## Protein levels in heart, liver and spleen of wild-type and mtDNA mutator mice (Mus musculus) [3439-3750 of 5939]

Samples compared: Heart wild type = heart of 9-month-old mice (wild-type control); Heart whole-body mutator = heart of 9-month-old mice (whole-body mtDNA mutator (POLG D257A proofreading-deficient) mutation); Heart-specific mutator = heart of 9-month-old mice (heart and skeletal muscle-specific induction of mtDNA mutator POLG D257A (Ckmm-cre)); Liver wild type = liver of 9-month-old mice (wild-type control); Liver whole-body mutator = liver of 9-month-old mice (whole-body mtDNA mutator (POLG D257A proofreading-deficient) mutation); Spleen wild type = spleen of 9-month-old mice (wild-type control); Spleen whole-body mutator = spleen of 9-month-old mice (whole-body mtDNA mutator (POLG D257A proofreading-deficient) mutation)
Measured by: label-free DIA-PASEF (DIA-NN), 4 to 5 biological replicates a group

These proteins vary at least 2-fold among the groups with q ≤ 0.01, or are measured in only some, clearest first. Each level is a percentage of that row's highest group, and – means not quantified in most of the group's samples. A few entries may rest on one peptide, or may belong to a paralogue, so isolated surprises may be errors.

Symbol,Protein,Heart wild type,Heart whole-body mutator,Heart-specific mutator,Liver wild type,Liver whole-body mutator,Spleen wild type,Spleen whole-body mutator
Snrpd1,Small nuclear ribonucleoprotein Sm D1,46,39,41,55,62,100,100
Rcn2,Reticulocalbin-2,60,70,52,31,32,100,96
Stard4,StAR-related lipid transfer protein 4,–,–,–,82,100,31,35
Srpk2,SRSF protein kinase 2,100,85,81,39,45,44,44
Ripor1,Rho family-interacting cell polarization regulator 1,94,99,100,43,55,66,73
Ppip5k2,Inositol hexakisphosphate and diphosphoinositol-pentakisphosphate kinase 2,100,100,95,60,54,42,48
Fgfr1op2,FGFR1 oncogene partner 2 homolog,45,50,50,36,31,100,70
C5ar1,C5a anaphylatoxin chemotactic receptor 1,45,62,45,20,36,54,100
Wdr36,WD repeat domain 36,–,29,28,44,43,63,100
Rpp25l,Ribonuclease P protein subunit p25-like protein,32,32,40,79,73,69,100
Tradd,Tumor necrosis factor receptor type 1-associated DEATH domain protein,47,43,41,93,74,97,100
Tnfrsf13c,Tumor necrosis factor receptor superfamily member 13C,–,–,–,–,–,100,21
C1qbp,"Complement component 1 Q subcomponent-binding protein, mitochondrial",92,100,78,37,40,25,37
Ipo5,Importin-5,76,88,88,47,41,65,100
Shc1,SHC-transforming protein 1,35,51,48,74,74,87,100
Lims2,LIM and senescent cell antigen-like-containing domain protein 2,–,75,–,50,100,–,13
Slc66a2,Solute carrier family 66 member 2,–,–,–,100,78,19,22
Rab9a,Ras-related protein Rab-9A,43,51,48,100,95,46,47
Ywhab,14-3-3 protein beta/alpha,43,50,38,55,54,100,72
Erbin,Erbin,38,55,47,51,50,100,92
Tbc1d32,Protein broad-minded,96,100,81,59,67,46,21
Mast2,Microtubule-associated serine/threonine-protein kinase 2,91,80,100,–,–,33,28
Emc2,ER membrane protein complex subunit 2,60,59,62,100,99,41,42
Cdkn2aipnl,CDKN2AIP N-terminal-like protein,–,–,–,31,40,100,98
Parn,Poly(A)-specific ribonuclease PARN,–,42,38,61,64,93,100
Tollip,Toll-interacting protein,100,96,97,51,49,44,63
Cstf3,Cleavage stimulation factor subunit 3,37,44,37,63,59,100,93
Slc25a21,Mitochondrial 2-oxodicarboxylate carrier,–,–,46,100,96,26,44
Eml2,Echinoderm microtubule-associated protein-like 2,85,100,93,43,47,68,73
Gins3,DNA replication complex GINS protein PSF3,–,–,–,–,20,57,100
Hook1,Protein Hook homolog 1,100,79,85,64,51,37,32
Eno2,Gamma-enolase,–,76,95,–,100,25,21
Ctsf,Cathepsin F,75,62,67,100,94,26,32
Dpp3,Dipeptidyl peptidase 3,47,48,47,100,86,88,78
Fip1l1,Pre-mRNA 3'-end-processing factor FIP1,36,33,31,53,53,100,74
Tmem165,Putative divalent cation/proton antiporter TMEM165,31,45,40,36,34,79,100
Farp1,"FERM, ARHGEF and pleckstrin domain-containing protein 1",39,40,45,100,94,40,42
Hnrnpr,Heterogeneous nuclear ribonucleoprotein Q,46,46,47,45,44,100,89
A430005L14Rik,RIKEN cDNA A430005L14 gene,25,27,20,92,77,99,100
Clec12a,C-type lectin domain family 12 member A,–,–,–,27,40,84,100
Ube2e2,Ubiquitin-conjugating enzyme E2 E2,29,34,23,56,72,85,100
Themis2,Protein THEMIS2,–,–,–,29,33,100,77
Tnpo1,Transportin-1,46,47,43,66,62,84,100
Chchd2,Coiled-coil-helix-coiled-coil-helix domain-containing protein 2,100,99,78,63,50,21,47
Yars1,"Tyrosine--tRNA ligase, cytoplasmic",46,52,45,74,70,56,100
Postn,Periostin,64,100,80,31,39,39,23
Snx30,Sorting nexin-30,24,33,–,44,48,100,84
Ighv3-5,Immunoglobulin heavy variable 3-5,58,24,33,23,15,100,20
Prorp,Mitochondrial ribonuclease P catalytic subunit,82,94,100,84,91,35,48
Cyth4,Cytohesin-4,–,26,–,26,21,100,73
Aip,AH receptor-interacting protein,44,46,44,48,55,100,89
Irgm1,Immunity-related GTPase family M protein 1,50,48,49,100,100,46,53
Klhl40,Kelch-like protein 40,100,94,89,–,–,22,–
Pacsin2,Protein kinase C and casein kinase substrate in neurons protein 2,100,99,98,52,44,43,47
Timm17a,Mitochondrial import inner membrane translocase subunit Tim17-A,100,91,95,–,31,–,26
Timm13,Mitochondrial import inner membrane translocase subunit Tim13,98,100,98,63,77,28,37
Eif3d,Eukaryotic translation initiation factor 3 subunit D,42,43,45,91,79,71,100
Apobec3,DNA dC->dU-editing enzyme APOBEC-3,26,23,22,–,–,76,100
Septin7,Septin-7,46,60,47,44,54,100,87
Apoc2,Apolipoprotein C-II,96,100,–,88,99,25,27
Oas3,2'-5'-oligoadenylate synthase 3,–,–,–,25,50,53,100
Yme1l1,ATP-dependent zinc metalloprotease YME1L1,94,97,100,83,87,44,67
Galnt1,Polypeptide N-acetylgalactosaminyltransferase 1,40,47,38,50,44,84,100
Dnph1,5-hydroxymethyl-dUMP N-hydrolase,25,31,19,93,67,48,100
FAM120A,Constitutive coactivator of PPAR-gamma-like protein 1,51,46,45,100,92,54,56
Retreg2,Reticulophagy regulator 2,29,44,34,100,77,35,41
Rab18,Ras-related protein Rab-18,56,56,57,100,100,41,50
Numb,Protein numb homolog,45,52,43,100,100,60,63
Esrra,Steroid hormone receptor ERR1,80,92,100,83,72,33,37
Syvn1,E3 ubiquitin-protein ligase synoviolin,45,37,40,100,94,70,58
Ncf2,Neutrophil cytosol factor 2,–,22,–,23,29,100,94
Q61649,Alpha-globin mRNA,53,34,70,32,18,100,64
Retreg1,Reticulophagy regulator 1,85,100,90,–,–,24,–
Chchd4,Mitochondrial intermembrane space import and assembly protein 40,68,100,79,23,36,20,43
Slc7a2,Cationic amino acid transporter 2,–,–,–,94,100,39,18
Cyb5d2,Neuferricin,95,100,77,98,99,41,28
Ubap2,Ubiquitin-associated protein 2,49,43,42,35,28,54,100
Igkv6-17,Immunoglobulin kappa chain variable 6-17,53,44,69,43,23,100,23
Mlxipl,Carbohydrate-responsive element-binding protein,23,–,31,100,57,42,–
Mb21d2,Nucleotidyltransferase MB21D2,92,78,100,99,86,29,–
Rasa2,Ras GTPase-activating protein 2,–,–,–,29,26,100,76
Or4a80,Olfactory receptor,–,–,26,47,44,99,100
Osbp,Oxysterol-binding protein 1,99,91,100,70,72,46,50
Rprd2,Regulation of nuclear pre-mRNA domain-containing protein 2,34,37,41,43,42,100,82
Wdr91,WD repeat-containing protein 91,40,44,46,77,66,100,96
Asph,Aspartyl/asparaginyl beta-hydroxylase,100,93,95,97,91,43,53
Sap18,Histone deacetylase complex subunit SAP18,35,41,41,68,72,98,100
Rbm33,RNA-binding protein 33,–,22,29,46,42,100,83
Psma7,Proteasome subunit alpha type-7,49,48,49,100,98,82,74
Tm4sf1,Transmembrane 4 L6 family member 1,85,100,74,–,–,29,34
Larp4,La-related protein 4,34,34,44,100,85,49,62
Mknk1,MAP kinase-interacting serine/threonine-protein kinase 1,85,91,83,46,36,79,100
Srpk3,SRSF protein kinase 3,100,88,70,–,–,31,–
H2bc7/H2bc9/H2bc4/…,Histone H2B type 1-F/J/L,34,34,33,36,35,100,49
Prpf19,Pre-mRNA-processing factor 19,43,45,45,54,57,99,100
Myof,Myoferlin,56,71,58,35,47,100,94
Anks1a,Ankyrin repeat and SAM domain-containing protein 1A,100,96,100,45,45,64,74
Dtd2,D-aminoacyl-tRNA deacylase 2,41,39,46,100,84,52,63
Tyms,Thymidylate synthase,–,12,–,20,24,44,100
Bop1,Ribosome biogenesis protein BOP1,30,29,25,42,43,69,100
Rps27,Small ribosomal subunit protein eS27,44,47,45,93,85,74,100
Stau2,Double-stranded RNA-binding protein Staufen homolog 2,90,78,100,30,29,31,32
Inf2,Inverted formin-2,30,27,32,54,48,76,100
Ppp1r12a,Protein phosphatase 1 regulatory subunit 12A,58,75,60,33,35,100,74
Saraf,Store-operated calcium entry-associated regulatory factor,96,86,100,80,58,39,35
Styxl2,Serine/threonine/tyrosine-interacting-like protein 2,100,94,99,–,21,–,19
Fgd2,"FYVE, RhoGEF and PH domain-containing protein 2",–,–,55,26,27,100,61
Hp1bp3,Heterochromatin protein 1-binding protein 3,36,45,33,35,40,100,60
G3bp2,Ras GTPase-activating protein-binding protein 2,47,45,56,100,86,51,68
Ilf3,Interleukin enhancer-binding factor 3,50,51,50,46,46,100,96
Nop10,H/ACA ribonucleoprotein complex subunit 3,39,39,39,70,77,100,100
Stxbp2,Syntaxin-binding protein 2,26,17,31,47,45,86,100
Elf1,ETS-related transcription factor Elf-1,68,–,74,14,18,100,64
Acot11,Acyl-coenzyme A thioesterase 11,100,84,100,99,31,45,39
Rtn3,Reticulon-3,91,100,89,45,57,45,56
Nanp,N-acylneuraminate-9-phosphatase,–,30,–,100,87,63,73
Gramd2b,GRAM domain-containing protein 2B,–,–,–,100,88,55,32
Cfi,Complement factor I,88,100,84,72,77,36,37
Rpl39,Large ribosomal subunit protein eL39,46,43,39,100,85,40,82
Aspa,Aspartoacylase,48,63,40,100,94,32,42
Dcp1a,mRNA-decapping enzyme 1A,40,33,38,33,34,82,100
Iglv1,Immunoglobulin lambda variable 1,49,36,63,29,23,100,38
Slc25a17,Peroxisomal membrane protein PMP34,46,35,39,100,83,29,33
Ppp3cc,Serine/threonine-protein phosphatase 2B catalytic subunit gamma isoform,100,97,91,–,–,60,34
Rangrf,Ran guanine nucleotide release factor,94,75,100,–,–,35,81
Tbxas1,Thromboxane-A synthase,27,28,19,18,33,74,100
Rad1,Cell cycle checkpoint protein RAD1,–,–,–,34,30,100,78
Hook2,Protein Hook homolog 2,–,–,–,100,94,19,42
Cd81,CD81 antigen,93,100,85,60,51,41,35
Anp32a,Acidic leucine-rich nuclear phosphoprotein 32 family member A,24,31,22,30,30,100,59
Eif3c,Eukaryotic translation initiation factor 3 subunit C,48,50,49,87,80,72,100
Psme1,Proteasome activator complex subunit 1,30,31,33,67,57,100,65
Trappc9,Trafficking protein particle complex subunit 9,100,84,98,46,41,57,58
Rsc1a1,Regulatory solute carrier protein family 1 member 1,83,77,100,33,–,29,26
Rbm6,RNA binding motif protein 6,40,34,45,38,37,100,84
Nup160,Nuclear pore complex protein Nup160,41,42,36,54,60,86,100
Ddx23,Probable ATP-dependent RNA helicase DDX23,48,40,40,59,66,100,93
Apobr,Apolipoprotein B receptor,76,–,29,16,21,99,100
Serpina10,Protein Z-dependent protease inhibitor,85,78,100,70,69,35,30
Rbm22,Pre-mRNA-splicing factor RBM22,37,39,41,51,53,100,99
Igkv4-86,Immunoglobulin kappa variable 4-86,51,–,49,16,–,100,15
Zcchc8,Zinc finger CCHC domain-containing protein 8,32,33,25,45,47,96,100
Aup1,Lipid droplet-regulating VLDL assembly factor AUP1,34,39,37,100,83,60,81
Clic4,Chloride intracellular channel protein 4,87,100,93,45,47,57,77
Nelfa,Negative elongation factor A,33,41,33,46,52,100,95
Gspt1,Eukaryotic peptide chain release factor GTP-binding subunit ERF3A,52,53,49,84,75,70,100
Dok2,Docking protein 2,–,–,–,24,30,82,100
Ints14,Integrator complex subunit 14,41,45,26,68,65,94,100
Sec22b,Vesicle-trafficking protein SEC22b,45,44,43,100,90,50,44
Tsnax,Translin-associated protein X,40,46,42,64,67,100,95
Syne1,Nesprin-1,94,91,100,47,49,54,85
Specc1,Cytospin-B,30,36,46,26,32,62,100
Eef1e1,Eukaryotic translation elongation factor 1 epsilon-1,54,44,55,100,86,63,93
Rrp1,Ribosomal RNA processing protein 1 homolog A,24,32,34,48,49,91,100
Son,Protein SON,39,38,36,63,59,88,100
Tfb1m,"Dimethyladenosine transferase 1, mitochondrial",79,100,92,64,93,31,61
Pou2f2,"POU domain, class 2, transcription factor 2",–,–,–,26,34,100,55
Rad21,Double-strand-break repair protein rad21 homolog,34,42,36,57,56,95,100
Snrpd3,Small nuclear ribonucleoprotein Sm D3,40,41,37,57,75,94,100
Dcaf8,DDB1- and CUL4-associated factor 8,56,56,56,93,100,40,58
Pgpep1,Pyroglutamyl-peptidase 1,75,66,66,100,100,37,38
Fcrla,Fc receptor-like A,–,–,–,–,–,100,21
Gas2,Growth arrest-specific protein 2,–,–,–,97,100,15,12
Naaladl2,N-acetylated alpha-linked acidic dipeptidase-like 2,–,–,–,100,76,21,–
Ogg1,N-glycosylase/DNA lyase,–,20,–,38,29,100,65
Rps7,Small ribosomal subunit protein eS7,41,37,37,96,100,60,91
Tex264,Testis-expressed protein 264 homolog,39,39,42,100,85,48,42
Fam107b,Protein FAM107B,100,–,5,7,5,33,18
Nav2,Neuron navigator 2,64,–,80,100,92,33,30
Vps4a,Vacuolar protein sorting-associated protein 4A,100,73,94,50,46,64,59
Utp15,U3 small nucleolar RNA-associated protein 15 homolog,26,32,21,40,42,69,100
Abr,Active breakpoint cluster region-related protein,47,53,49,37,44,100,82
Spryd7,SPRY domain-containing protein 7,55,65,61,100,84,37,35
Aida,"Axin interactor, dorsalization-associated protein",58,76,69,32,38,100,66
Etf1,Eukaryotic peptide chain release factor subunit 1,49,44,47,91,82,63,100
Tmem201,Transmembrane protein 201,100,85,95,42,52,45,33
Cobl,Protein cordon-bleu,–,100,–,34,36,19,–
Rps21,Small ribosomal subunit protein eS21,35,35,34,86,74,78,100
Pank1,Pantothenate kinase 1,61,64,60,100,88,41,45
Klc1,Kinesin light chain 1,81,100,88,43,45,82,80
Luc7l2,Putative RNA-binding protein Luc7-like 2,34,38,38,57,55,100,87
Spta1,"Spectrin alpha chain, erythrocytic 1",98,60,91,39,27,70,100
Glrx5,"Glutaredoxin-related protein 5, mitochondrial",85,100,83,82,81,24,47
Rock2,Rho-associated protein kinase 2,96,100,98,47,49,87,80
Slc12a2,Solute carrier family 12 member 2,75,70,58,30,36,83,100
Rpl36a,Large ribosomal subunit protein eL42,40,43,42,95,78,77,100
Mustn1,Musculoskeletal embryonic nuclear protein 1,98,100,75,38,53,73,25
Tmem59,Transmembrane protein 59,53,63,59,100,74,35,65
Mapkapk3,MAP kinase-activated protein kinase 3,70,49,62,29,35,83,100
Ncapd2,Condensin complex subunit 1,23,45,29,21,14,45,100
Krr1,KRR1 small subunit processome component homolog,45,28,32,40,35,91,100
Bmp2k,BMP-2-inducible protein kinase,31,40,40,57,78,84,100
Masp2,Mannan-binding lectin serine protease 2,100,86,96,94,85,51,40
Tecpr1,Tectonin beta-propeller repeat-containing protein 1,100,100,94,45,40,84,58
Tpm3,Tpm3 protein,29,37,23,46,50,86,100
Ddx3x,ATP-dependent RNA helicase DDX3X,44,46,48,83,78,69,100
Tor1a,Torsin-1A,29,30,39,100,99,66,67
Pdxdc1,Pyridoxal-dependent decarboxylase domain-containing protein 1,48,52,50,100,91,67,64
Fhit,Bis(5'-adenosyl)-triphosphatase,68,85,68,90,100,51,38
Ccdc9b,Coiled-coil domain-containing protein 9B,100,64,100,–,–,30,24
Fig4,Polyphosphoinositide phosphatase,100,94,88,25,22,27,23
Sun2,SUN domain-containing protein 2,66,64,84,33,43,100,93
Gstm5,Glutathione S-transferase Mu 5,97,93,100,55,57,40,62
Gna13,Guanine nucleotide-binding protein subunit alpha-13,44,52,47,70,68,100,78
Znf131,Zinc finger protein 131,100,85,94,–,–,28,38
Fdx2,"Ferredoxin-2, mitochondrial",81,100,85,52,53,24,40
Qtrt1,Queuine tRNA-ribosyltransferase catalytic subunit 1,83,89,88,40,46,74,100
Myo1c,Unconventional myosin-Ic,90,100,89,55,67,50,37
Srp9,Signal recognition particle 9 kDa protein,44,50,46,100,84,71,69
Ttyh2,Protein tweety homolog 2,–,–,–,99,100,38,25
Pbrm1,Protein polybromo-1,32,38,35,53,52,77,100
Exosc10,Exosome complex component 10,41,44,45,54,55,95,100
Sf3b2,Splicing factor 3B subunit 2,30,31,33,50,53,91,100
Hgfac,Hepatocyte growth factor activator serine protease,90,98,99,100,92,46,35
Ep300,Histone acetyltransferase p300,43,32,41,44,42,100,93
Ncam1,Neural cell adhesion molecule 1,100,78,72,26,–,66,55
Lrrc1,Leucine-rich repeat-containing protein 1,100,100,95,–,–,36,34
Gorasp1,Golgi reassembly-stacking protein 1,46,47,52,95,100,29,46
Bcl2l11,Bcl-2-like protein 11,19,25,40,52,53,100,86
Met,Hepatocyte growth factor receptor,–,–,–,100,93,31,30
Exosc2,Exosome complex component RRP4,55,51,39,71,82,99,100
Manf,Mesencephalic astrocyte-derived neurotrophic factor,30,30,34,94,85,100,75
Mib1,E3 ubiquitin-protein ligase MIB1,40,33,41,100,89,39,47
Serac1,Protein SERAC1,100,88,93,45,38,–,–
Myl4,Myosin light chain 4,86,100,34,5,–,21,–
Q9D9H8,Mitochondrial protein C2orf69 homolog,34,32,28,100,76,25,29
Cct3,T-complex protein 1 subunit gamma,50,46,50,100,83,63,94
Dtymk,Thymidylate kinase,67,83,78,42,49,52,100
Cds2,Phosphatidate cytidylyltransferase 2,89,100,90,78,73,46,38
Bcl7b,B-cell CLL/lymphoma 7 protein family member B,40,43,43,27,27,100,52
Sfn,14-3-3 protein sigma,–,–,–,–,23,100,21
Jam2,Junctional adhesion molecule B,100,96,97,–,–,29,–
Usp10,Ubiquitin carboxyl-terminal hydrolase 10,49,39,52,100,78,39,56
Plpp3,Phospholipid phosphatase 3,75,76,78,100,94,52,37
Ptpn12,Tyrosine-protein phosphatase non-receptor type 12,44,59,52,42,50,87,100
Lrch3,DISP complex protein LRCH3,51,50,44,34,44,100,89
Fth1,Ferritin heavy chain,89,90,100,48,34,98,84
Serpina3m,Serine protease inhibitor A3M,82,100,97,66,67,44,36
Rras,Ras-related protein R-Ras,76,100,84,42,44,66,43
Prkra,Interferon-inducible double-stranded RNA-dependent protein kinase activator A,57,48,55,100,79,37,58
Lifr,Leukemia inhibitory factor receptor,100,65,85,64,52,51,39
Ago3,Protein argonaute-3,100,88,99,51,38,49,44
Rabggta,Geranylgeranyl transferase type-2 subunit alpha,78,82,82,100,89,44,48
Rhob,Rho-related GTP-binding protein RhoB,90,100,85,44,48,41,37
Arfgap2,ADP-ribosylation factor GTPase-activating protein 2,35,35,39,100,82,46,45
Filip1l,Filamin A-interacting protein 1-like,38,45,44,19,32,100,75
Wars2,"Tryptophan--tRNA ligase, mitochondrial",75,100,70,41,53,38,40
Cdk7,Cyclin-dependent kinase 7,29,–,28,48,55,79,100
Srpk1,SRSF protein kinase 1,41,37,45,38,34,47,100
Nxf1,Nuclear RNA export factor 1,39,37,47,63,66,97,100
Vac14,Protein VAC14 homolog,54,51,46,95,80,100,98
Myh11,Myosin-11,94,74,90,31,32,100,78
Dbn1,Drebrin,63,87,61,35,49,99,100
Abracl,Costars family protein ABRACL,50,61,47,22,23,100,93
Morf4l2,Mortality factor 4-like protein 2,37,27,28,40,36,67,100
Sin3a,Paired amphipathic helix protein Sin3a,36,40,39,45,41,100,84
Nrf1,Nuclear respiratory factor 1,37,31,41,39,37,100,70
Lpin2,Phosphatidate phosphatase LPIN2,–,21,–,97,100,30,49
Prpf31,U4/U6 small nuclear ribonucleoprotein Prp31,36,43,47,53,57,96,100
Eif3a,Eukaryotic translation initiation factor 3 subunit A,51,49,52,80,73,70,100
Ube3b,Ubiquitin-protein ligase E3B,100,86,87,48,40,38,40
Nup153,Nuclear pore complex protein Nup153,43,36,38,51,44,100,92
Lman2,Vesicular integral-membrane protein VIP36,50,51,48,100,84,71,68
Grk5,G protein-coupled receptor kinase 5,100,83,74,–,24,37,28
Cnnm3,Metal transporter CNNM3,–,100,59,37,35,26,25
Ddrgk1,DDRGK domain-containing protein 1,29,27,29,100,79,52,39
F9,Coagulation factor IX,45,46,41,93,100,91,95
Dctn1,Dynactin subunit 1,97,96,100,50,48,67,71
Skic8,Superkiller complex protein 8,47,61,53,100,95,87,96
Rxra,Retinoic acid receptor RXR-alpha,35,28,44,90,100,50,42
Pacsin1,Protein kinase C and casein kinase substrate in neurons protein 1,–,100,–,–,–,58,26
Pcyox1,Prenylcysteine oxidase 1,60,55,64,100,98,46,45
Ik,Protein Red,29,33,30,46,43,100,75
Evi2b,Protein EVI2B,–,–,–,–,27,100,77
Mcfd2,Multiple coagulation factor deficiency protein 2 homolog,21,26,26,100,76,31,31
Eif4g1,Eukaryotic translation initiation factor 4 gamma 1,49,48,53,100,80,49,78
Blk,Tyrosine-protein kinase Blk,100,57,63,47,37,62,25
Apoa1,Apolipoprotein A-I,83,100,98,53,55,41,28
Thap11,THAP domain-containing protein 11,–,27,31,45,52,100,94
Akt1,RAC-alpha serine/threonine-protein kinase,80,100,86,42,44,69,65
Prpf18,Pre-mRNA-splicing factor 18,31,32,34,45,46,74,100
Crocc,Rootletin,83,100,87,36,38,82,57
Robo1,Roundabout homolog 1,–,–,–,100,99,–,20
Sit1,Signaling threshold-regulating transmembrane adapter 1,–,–,–,–,–,100,16
Cetn2,Centrin-2,44,46,44,31,33,100,79
Lztfl1,Leucine zipper transcription factor-like protein 1,87,100,95,51,39,76,71
Atp6v1b2,"V-type proton ATPase subunit B, brain isoform",43,48,45,62,78,81,100
Grk6,G protein-coupled receptor kinase 6,47,43,41,39,35,100,76
Trub2,"Pseudouridylate synthase TRUB2, mitochondrial",100,82,77,60,61,34,42
Rbpj,Recombining binding protein suppressor of hairless,40,–,35,34,28,100,80
Q9CQ90,Uncharacterized protein C9orf85 homolog,–,–,29,43,33,100,70
Arrb1,Beta-arrestin-1,34,37,35,35,51,100,94
Hmg20a,High mobility group protein 20A,47,38,43,34,35,100,94
Tmed10,Transmembrane emp24 domain-containing protein 10,53,50,48,98,100,61,52
Brk1,Protein BRICK1,34,39,31,47,50,100,82
Ccar1,Cell division cycle and apoptosis regulator protein 1,45,49,40,66,65,100,86
Sh3glb2,Endophilin-B2,100,93,99,54,46,61,60
Dpm3,Dolichol-phosphate mannosyltransferase subunit 3,41,40,41,100,96,79,65
Igh,Igh protein,47,25,100,52,24,33,16
Mars1,"Methionine--tRNA ligase, cytoplasmic",61,47,56,100,84,62,93
Rap1gds1,Rap1 GTPase-GDP dissociation stimulator 1,51,51,52,45,45,100,72
Pds5b,Sister chromatid cohesion protein PDS5 homolog B,36,49,40,60,54,100,73
Scaf8,SR-related and CTD-associated factor 8,33,33,36,44,37,100,68
Camsap1,Calmodulin-regulated spectrin-associated protein 1,96,88,100,53,39,65,77
Rps6ka4,Ribosomal protein S6 kinase alpha-4,75,77,72,41,48,100,84
Mif,Macrophage migration inhibitory factor,63,76,59,71,100,45,43
Lmna,Prelamin-A/C,84,100,78,55,60,40,47
Selenop,Selenoprotein P,80,100,79,77,86,44,41
Syf2,Pre-mRNA-splicing factor SYF2,30,31,41,36,37,100,78
Fbxl8,F-box/LRR-repeat protein 8,26,57,29,82,78,100,86
Aarsd1,Alanyl-tRNA editing protein Aarsd1,48,41,46,100,89,46,64
Camk1d,Calcium/calmodulin-dependent protein kinase type 1D,–,–,33,32,36,100,71